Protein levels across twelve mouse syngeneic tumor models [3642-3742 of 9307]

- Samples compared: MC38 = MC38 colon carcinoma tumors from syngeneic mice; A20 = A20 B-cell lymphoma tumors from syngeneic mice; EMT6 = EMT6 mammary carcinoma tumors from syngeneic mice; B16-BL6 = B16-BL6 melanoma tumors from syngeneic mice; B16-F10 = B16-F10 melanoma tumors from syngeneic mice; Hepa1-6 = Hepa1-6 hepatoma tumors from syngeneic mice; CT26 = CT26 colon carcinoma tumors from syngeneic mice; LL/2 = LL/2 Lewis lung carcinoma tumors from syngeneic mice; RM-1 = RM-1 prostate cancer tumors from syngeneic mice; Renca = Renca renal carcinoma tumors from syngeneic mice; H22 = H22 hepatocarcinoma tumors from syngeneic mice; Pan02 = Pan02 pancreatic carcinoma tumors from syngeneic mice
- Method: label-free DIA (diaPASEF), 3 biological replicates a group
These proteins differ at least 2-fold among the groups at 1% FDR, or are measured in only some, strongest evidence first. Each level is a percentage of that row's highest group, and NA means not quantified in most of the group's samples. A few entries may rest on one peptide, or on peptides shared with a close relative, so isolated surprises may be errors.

| symbol | protein | MC38 | A20 | EMT6 | B16-BL6 | B16-F10 | Hepa1-6 | CT26 | LL/2 | RM-1 | Renca | H22 | Pan02 |
| --- | --- | --- | --- | --- | --- | --- | --- | --- | --- | --- | --- | --- | --- |
| Lsm14b | Protein LSM14 homolog B | 18 | 29 | 32 | 42 | 49 | 36 | 33 | 40 | 100 | 24 | 55 | 31 |
| Wdtc1 | WD and tetratricopeptide repeats protein 1 | 85 | 58 | 43 | 38 | 32 | 31 | 41 | 32 | 31 | 64 | 100 | 46 |
| Ndufaf3 | NADH dehydrogenase [ubiquinone] 1 alpha subcomplex assembly factor 3 | 62 | 61 | 26 | 80 | 100 | 49 | 54 | 43 | 34 | 38 | 38 | 33 |
| Helq | Helicase POLQ-like | 35 | 100 | 34 | 36 | 27 | 24 | 33 | 19 | 24 | 43 | 41 | 23 |
| Rgs22 | Regulator of G-protein signaling 22 | NA | <1 | 32 | 30 | NA | NA | 44 | 36 | 24 | 100 | NA | 2 |
| Timmdc1 | Complex I assembly factor TIMMDC1, mitochondrial | 37 | 51 | 28 | 63 | 100 | 22 | 47 | 35 | 30 | 53 | 38 | 29 |
| Atp6v0a2 | V-type proton ATPase 116 kDa subunit a 2 | 36 | 40 | 35 | 100 | 99 | 25 | 49 | 31 | 25 | 38 | 32 | 33 |
| Tbc1d1 | TBC1 domain family member 1 | 60 | 69 | 100 | 33 | 31 | 87 | 69 | 39 | 72 | 75 | 60 | 59 |
| Znhit6 | Box C/D snoRNA protein 1 | 45 | 56 | 59 | 27 | 32 | 40 | 100 | 81 | 81 | 27 | 31 | 45 |
| Erlin2 | Erlin-2 | 67 | 29 | 50 | 68 | 100 | 38 | 41 | 59 | 43 | 59 | 22 | 44 |
| Parp14 | Protein mono-ADP-ribosyltransferase PARP14 | 89 | 67 | 88 | 25 | 19 | 77 | 49 | 58 | 66 | 70 | 77 | 100 |
| Uck1 | Uridine-cytidine kinase 1 | 40 | 38 | 30 | 30 | 39 | 27 | 44 | 28 | 24 | 100 | 48 | 39 |
| Snip1 | Smad nuclear-interacting protein 1 | 34 | 100 | 30 | 34 | 43 | 47 | 39 | 36 | 57 | 33 | 70 | 21 |
| Pggt1b | Geranylgeranyl transferase type-1 subunit beta | 57 | 100 | 75 | 49 | 27 | 67 | 29 | 39 | 40 | 82 | 69 | 68 |
| Psma7 | Proteasome subunit alpha type-7 | 38 | 58 | 60 | 33 | 26 | 71 | 51 | 48 | 59 | 53 | 100 | 52 |
| Rab4b | Ras-related protein Rab-4B | 68 | 100 | 74 | 27 | 35 | 53 | 63 | 46 | 51 | 76 | 59 | 79 |
| Nhlrc2 | NHL repeat-containing protein 2 | 29 | 60 | 76 | 58 | 31 | 100 | 62 | 40 | 53 | 48 | 54 | 55 |
| Epm2aip1 | EPM2A-interacting protein 1 | 97 | 89 | 51 | 28 | 35 | 48 | 32 | 48 | 91 | 39 | 37 | 100 |
| Slc2a9 | Solute carrier family 2, facilitated glucose transporter member 9 | NA | NA | 64 | NA | NA | 14 | 100 | 11 | 8 | 7 | 21 | 10 |
| Pfkm | ATP-dependent 6-phosphofructokinase, muscle type | 37 | 14 | 37 | 50 | 23 | 20 | 26 | 23 | 33 | 100 | 51 | 72 |
| Oxa1l | Mitochondrial inner membrane protein OXA1L | 41 | 61 | 30 | 100 | 72 | 24 | 43 | 36 | 45 | 45 | 44 | 30 |
| Mafg | Transcription factor MafG | 57 | 34 | 26 | 48 | 48 | 51 | 46 | 51 | 56 | 27 | 100 | 27 |
| Tefm | Transcription elongation factor, mitochondrial | 68 | 57 | 28 | 73 | 72 | 100 | 53 | 44 | 100 | 61 | 31 | 29 |
| Wbp2 | WW domain-binding protein 2 | 59 | 34 | 29 | 79 | 69 | 50 | 54 | 37 | 45 | 89 | 100 | 44 |
| Tbc1d10c | Carabin | 16 | 100 | 16 | NA | 9 | 48 | 17 | 18 | 11 | 5 | 22 | 23 |
| Pik3cb | Phosphatidylinositol 4,5-bisphosphate 3-kinase catalytic subunit beta isoform | 41 | 25 | 100 | 49 | 35 | 61 | 34 | 44 | 39 | 60 | 57 | 50 |
| F5 | Coagulation factor V | 21 | 13 | 79 | 33 | 53 | 31 | 47 | 18 | 20 | 31 | 100 | 35 |
| Chkb | Choline/ethanolamine kinase | 79 | 49 | 47 | 37 | 24 | 70 | 70 | 95 | 65 | 100 | 53 | 87 |
| Psma5 | Proteasome subunit alpha type-5 | 51 | 53 | 70 | 33 | 25 | 67 | 46 | 47 | 63 | 53 | 100 | 51 |
| Nhsl1 | NHS-like protein 1 | 32 | 65 | 52 | 28 | 31 | 100 | 13 | 21 | 74 | 39 | 42 | 31 |
| Acaca | Acetyl-CoA carboxylase 1 | 66 | 60 | 74 | 73 | 48 | 38 | 40 | 59 | 29 | 100 | 63 | 40 |
| Ppt1 | Palmitoyl-protein thioesterase 1 | 88 | 31 | 48 | 39 | 39 | 60 | 75 | 68 | 61 | 24 | 45 | 100 |
| Wee1 | Wee1-like protein kinase | 44 | 100 | 23 | 39 | 39 | 36 | 39 | 40 | 24 | 48 | 69 | 21 |
| Adam9 | Disintegrin and metalloproteinase domain-containing protein 9 | 87 | 23 | 83 | 94 | 100 | 28 | 74 | 54 | 50 | 82 | 51 | 48 |
| Rassf5 | Ras association domain-containing protein 5 | 71 | 100 | 74 | NA | 10 | 38 | 24 | 35 | 22 | 33 | 37 | 77 |
| Mbd1 | Methyl-CpG-binding domain protein 1 | 34 | 100 | 23 | 26 | 28 | 42 | 34 | 42 | 42 | 30 | 35 | 36 |
| Lsm5 | U6 snRNA-associated Sm-like protein LSm5 | 16 | 51 | 34 | 61 | 40 | 54 | 47 | 30 | 59 | 38 | 100 | 20 |
| Alg12 | Dol-P-Man:Man(7)GlcNAc(2)-PP-Dol alpha-1,6-mannosyltransferase | 48 | 50 | 42 | 61 | 97 | 22 | 79 | 56 | 37 | 100 | 41 | 61 |
| Acaa1b | 3-ketoacyl-CoA thiolase B, peroxisomal | 82 | 28 | 34 | 56 | 93 | 35 | 32 | 100 | 45 | 58 | 31 | 34 |
| Edil3 | EGF-like repeat and discoidin I-like domain-containing protein 3 | 40 | NA | 27 | 100 | 26 | 26 | NA | NA | 11 | NA | 12 | 66 |
| Mthfs | 5-formyltetrahydrofolate cyclo-ligase | 35 | 67 | 38 | 25 | 21 | 53 | 61 | 44 | 54 | 100 | 38 | 45 |
| Grk6 | G protein-coupled receptor kinase 6 | 52 | 100 | 84 | 32 | 30 | 70 | 66 | 79 | 52 | 36 | 85 | 54 |
| Pawr | PRKC apoptosis WT1 regulator protein | 23 | 25 | 29 | 26 | 32 | 100 | 21 | 23 | 32 | 87 | 75 | 63 |
| Fstl1 | Follistatin-related protein 1 | 39 | 8 | 53 | 69 | 53 | 42 | 12 | 76 | 63 | 27 | 71 | 100 |
| Rfc2 | Replication factor C subunit 2 | 46 | 100 | 33 | 53 | 49 | 31 | 60 | 57 | 43 | 45 | 41 | 29 |
| Snx20 | Sorting nexin-20 | 39 | 100 | 30 | 12 | NA | 39 | 11 | 38 | 20 | 13 | 14 | 40 |
| Zmat3 | Zinc finger matrin-type protein 3 | 11 | 100 | 16 | 38 | 27 | 30 | 21 | 18 | 39 | 14 | 18 | 18 |
| Tmem209 | Transmembrane protein 209 | 42 | 100 | 25 | 35 | 71 | 31 | 42 | 55 | 38 | 28 | 21 | 27 |
| Kin | DNA/RNA-binding protein KIN17 | 37 | 100 | 32 | 24 | 32 | 33 | 36 | 59 | 53 | 31 | 57 | 37 |
| Vamp4 | Vesicle-associated membrane protein 4 | 26 | 34 | 32 | 70 | 100 | 22 | 33 | 44 | 27 | 32 | 41 | 31 |
| Helz | Probable helicase with zinc finger domain | 43 | 59 | 41 | 38 | 42 | 100 | 29 | 40 | 77 | 46 | 76 | 44 |
| Terf1 | Telomeric repeat-binding factor 1 | 28 | 100 | 17 | 16 | 29 | 34 | 30 | 33 | 28 | 21 | 19 | 25 |
| Aldoa | Fructose-bisphosphate aldolase A | 43 | 40 | 61 | 100 | 44 | 73 | 30 | 25 | 36 | 54 | 91 | 46 |
| Il4r | Interleukin-4 receptor subunit alpha | 45 | 27 | 55 | 15 | 10 | 31 | 32 | 58 | 50 | 28 | 33 | 100 |
| Slc25a31 | ADP/ATP translocase 4 | 19 | 16 | 27 | 100 | 84 | NA | 24 | 17 | 12 | 13 | 12 | 8 |
| Mtg1 | Mitochondrial ribosome-associated GTPase 1 | 83 | 53 | 27 | 63 | 100 | 48 | 59 | 47 | 49 | 40 | 55 | 34 |
| Irak4 | Interleukin-1 receptor-associated kinase 4 | 44 | 33 | 65 | 28 | 27 | 74 | 43 | 46 | 47 | 83 | 36 | 100 |
| Plekho2 | Pleckstrin homology domain-containing family O member 2 | 87 | 50 | 66 | 31 | 26 | 48 | 46 | 62 | 59 | 42 | 68 | 100 |
| Pspc1 | Paraspeckle component 1 | 40 | 100 | 27 | 50 | 58 | 40 | 52 | 39 | 56 | 58 | 43 | 60 |
| Mif4gd | MIF4G domain-containing protein | 45 | 90 | 52 | 31 | 21 | 53 | 48 | 27 | 32 | 57 | 32 | 100 |
| Jund | Transcription factor JunD | 31 | 21 | 61 | 23 | 18 | 61 | 75 | 40 | 83 | 100 | 90 | 41 |
| Glb1l | Beta-galactosidase-1-like protein | 31 | 21 | 46 | 11 | 19 | 28 | 62 | 20 | 23 | 100 | 44 | 73 |
| Plscr4 | Phospholipid scramblase 4 | 17 | 20 | 79 | 38 | 24 | 25 | 55 | 100 | 30 | 49 | 27 | 97 |
| Cdc42ep2 | Cdc42 effector protein 2 | 44 | 17 | 76 | 16 | 21 | 61 | 72 | 33 | 100 | 92 | 50 | 42 |
| Cdc34 | Ubiquitin-conjugating enzyme E2 R1 | 49 | 100 | 44 | 71 | 44 | 40 | 20 | 34 | 36 | 49 | 40 | 33 |
| Prkx | cAMP-dependent protein kinase catalytic subunit PRKX | 100 | 48 | 22 | 31 | 20 | 35 | 16 | 29 | 25 | 28 | 28 | 33 |
| Adgra3 | Adhesion G protein-coupled receptor A3 | 11 | 37 | 25 | 100 | 82 | 13 | 12 | 9 | 14 | 6 | 7 | 19 |
| Adipoq | Adiponectin | 22 | 18 | 49 | 50 | 46 | 52 | 100 | 44 | 19 | 36 | 44 | 80 |
| Abhd11 | sn-1-specific diacylglycerol lipase ABHD11 | 44 | 34 | 41 | 30 | 20 | 100 | 73 | 40 | 35 | 67 | 95 | 24 |
| Timm10b | Mitochondrial import inner membrane translocase subunit Tim10 B | 33 | 74 | 27 | 73 | 100 | 30 | 51 | 51 | 34 | 45 | 39 | 22 |
| Ppp3r1 | Calcineurin subunit B type 1 | 70 | 48 | 72 | 39 | 23 | 63 | 100 | 79 | 87 | 57 | 75 | 82 |
| Tmem19 | Transmembrane protein 19 | 35 | 46 | 36 | 57 | 53 | 22 | 32 | 53 | 29 | 100 | 28 | 65 |
| Gngt2 | Guanine nucleotide-binding protein G(I)/G(S)/G(O) subunit gamma-T2 | 46 | 100 | NA | 7 | NA | NA | NA | 14 | 27 | 9 | 11 | 47 |
| Yme1l1 | ATP-dependent zinc metalloprotease YME1L1 | 43 | 48 | 25 | 61 | 100 | 29 | 35 | 37 | 39 | 27 | 31 | 27 |
| Tyw1 | S-adenosyl-L-methionine-dependent tRNA 4-demethylwyosine synthase TYW1 | 41 | 100 | 38 | 30 | 33 | 48 | 58 | 42 | 70 | 32 | 27 | 38 |
| Znf511 | Zinc finger protein 511 | 40 | 100 | 31 | 23 | 18 | 48 | 64 | 41 | 46 | 61 | 57 | 37 |
| Cirop | Ciliated left-right organizer metallopeptidase | 31 | 22 | 42 | 100 | 61 | NA | 32 | 31 | 39 | NA | NA | 17 |
| Rrp9 | U3 small nucleolar RNA-interacting protein 2 | 62 | 92 | 37 | 40 | 46 | 42 | 54 | 100 | 55 | 28 | 48 | 23 |
| Mrpl19 | Large ribosomal subunit protein bL19m | 59 | 72 | 29 | 77 | 100 | 49 | 56 | 69 | 58 | 60 | 45 | 33 |
| Psma6 | Proteasome subunit alpha type-6 | 44 | 55 | 58 | 32 | 26 | 69 | 53 | 45 | 50 | 50 | 100 | 59 |
| Adsl | Adenylosuccinate lyase | 27 | 44 | 35 | 43 | 28 | 28 | 36 | 55 | 36 | 46 | 100 | 33 |
| Q8BGC1 | UPF0489 protein C5orf22 homolog | 28 | 29 | 22 | 29 | 24 | 50 | 19 | 24 | 38 | 100 | 31 | 26 |
| Inhba | Inhibin beta A chain | 25 | NA | 78 | 10 | NA | 15 | 31 | NA | NA | 17 | 49 | 100 |
| Scara5 | Scavenger receptor class A member 5 | 8 | NA | 100 | NA | NA | NA | 98 | 27 | 10 | 55 | 24 | 17 |
| Ly96 | Lymphocyte antigen 96 | 82 | 72 | 58 | 55 | 100 | 28 | 40 | 54 | 36 | 52 | 19 | 45 |
| Pick1 | PRKCA-binding protein | 21 | 15 | 21 | 100 | 73 | 12 | 29 | 19 | 21 | 9 | 31 | 24 |
| R3hdm4 | R3H domain-containing protein 4 | 33 | 100 | 56 | 47 | 40 | 39 | 53 | 25 | 31 | 89 | 37 | 21 |
| Cdh2 | Cadherin-2 | 32 | 8 | 5 | 100 | 91 | 36 | 64 | 6 | 86 | NA | 15 | 8 |
| Gopc | Golgi-associated PDZ and coiled-coil motif-containing protein | 45 | 60 | 75 | 73 | 63 | 53 | 28 | 50 | 37 | 100 | 39 | 52 |
| Rnf11 | RING finger protein 11 | 77 | 19 | 100 | 65 | 62 | 37 | 54 | 45 | 35 | 69 | 25 | 58 |
| Dguok | Deoxyguanosine kinase, mitochondrial | 33 | 19 | 58 | 43 | 52 | 46 | 100 | 84 | 47 | 87 | 51 | 59 |
| Aldh1b1 | Aldehyde dehydrogenase X, mitochondrial | 43 | 42 | 27 | 19 | 25 | 57 | 19 | 56 | 28 | 100 | 45 | 49 |
| Phb2 | Prohibitin-2 | 37 | 54 | 33 | 69 | 100 | 43 | 44 | 30 | 31 | 38 | 57 | 20 |
| Tlcd1 | TLC domain-containing protein 1 | 75 | 21 | 42 | 80 | 87 | 44 | 47 | 31 | 100 | 53 | 22 | 47 |
| Aldh9a1 | 4-trimethylaminobutyraldehyde dehydrogenase | 31 | 67 | 37 | 50 | 43 | 39 | 40 | 83 | 34 | 100 | 50 | 42 |
| Senp3 | Sentrin-specific protease 3 | 46 | 55 | 43 | 33 | 55 | 48 | 41 | 51 | 100 | 20 | 58 | 40 |
| Fpr1 | fMet-Leu-Phe receptor | 8 | NA | 100 | NA | NA | 10 | 40 | 27 | 6 | 31 | 60 | 24 |
| Aasdhppt | L-aminoadipate-semialdehyde dehydrogenase-phosphopantetheinyl transferase | 88 | 100 | 37 | 49 | 47 | 70 | 64 | 42 | 49 | 22 | 44 | 38 |
| Coro2b | Coronin-2B | 17 | 26 | 25 | 100 | 35 | 29 | 15 | 25 | 25 | 32 | 24 | 36 |
| Tma16 | Translation machinery-associated protein 16 | 66 | 60 | 39 | 32 | 24 | 100 | 49 | 48 | 58 | 35 | 84 | 22 |
| Slc35b2 | Adenosine 3'-phospho 5'-phosphosulfate transporter 1 | 40 | 33 | 39 | 74 | 100 | 26 | 37 | 37 | 45 | 48 | 24 | 47 |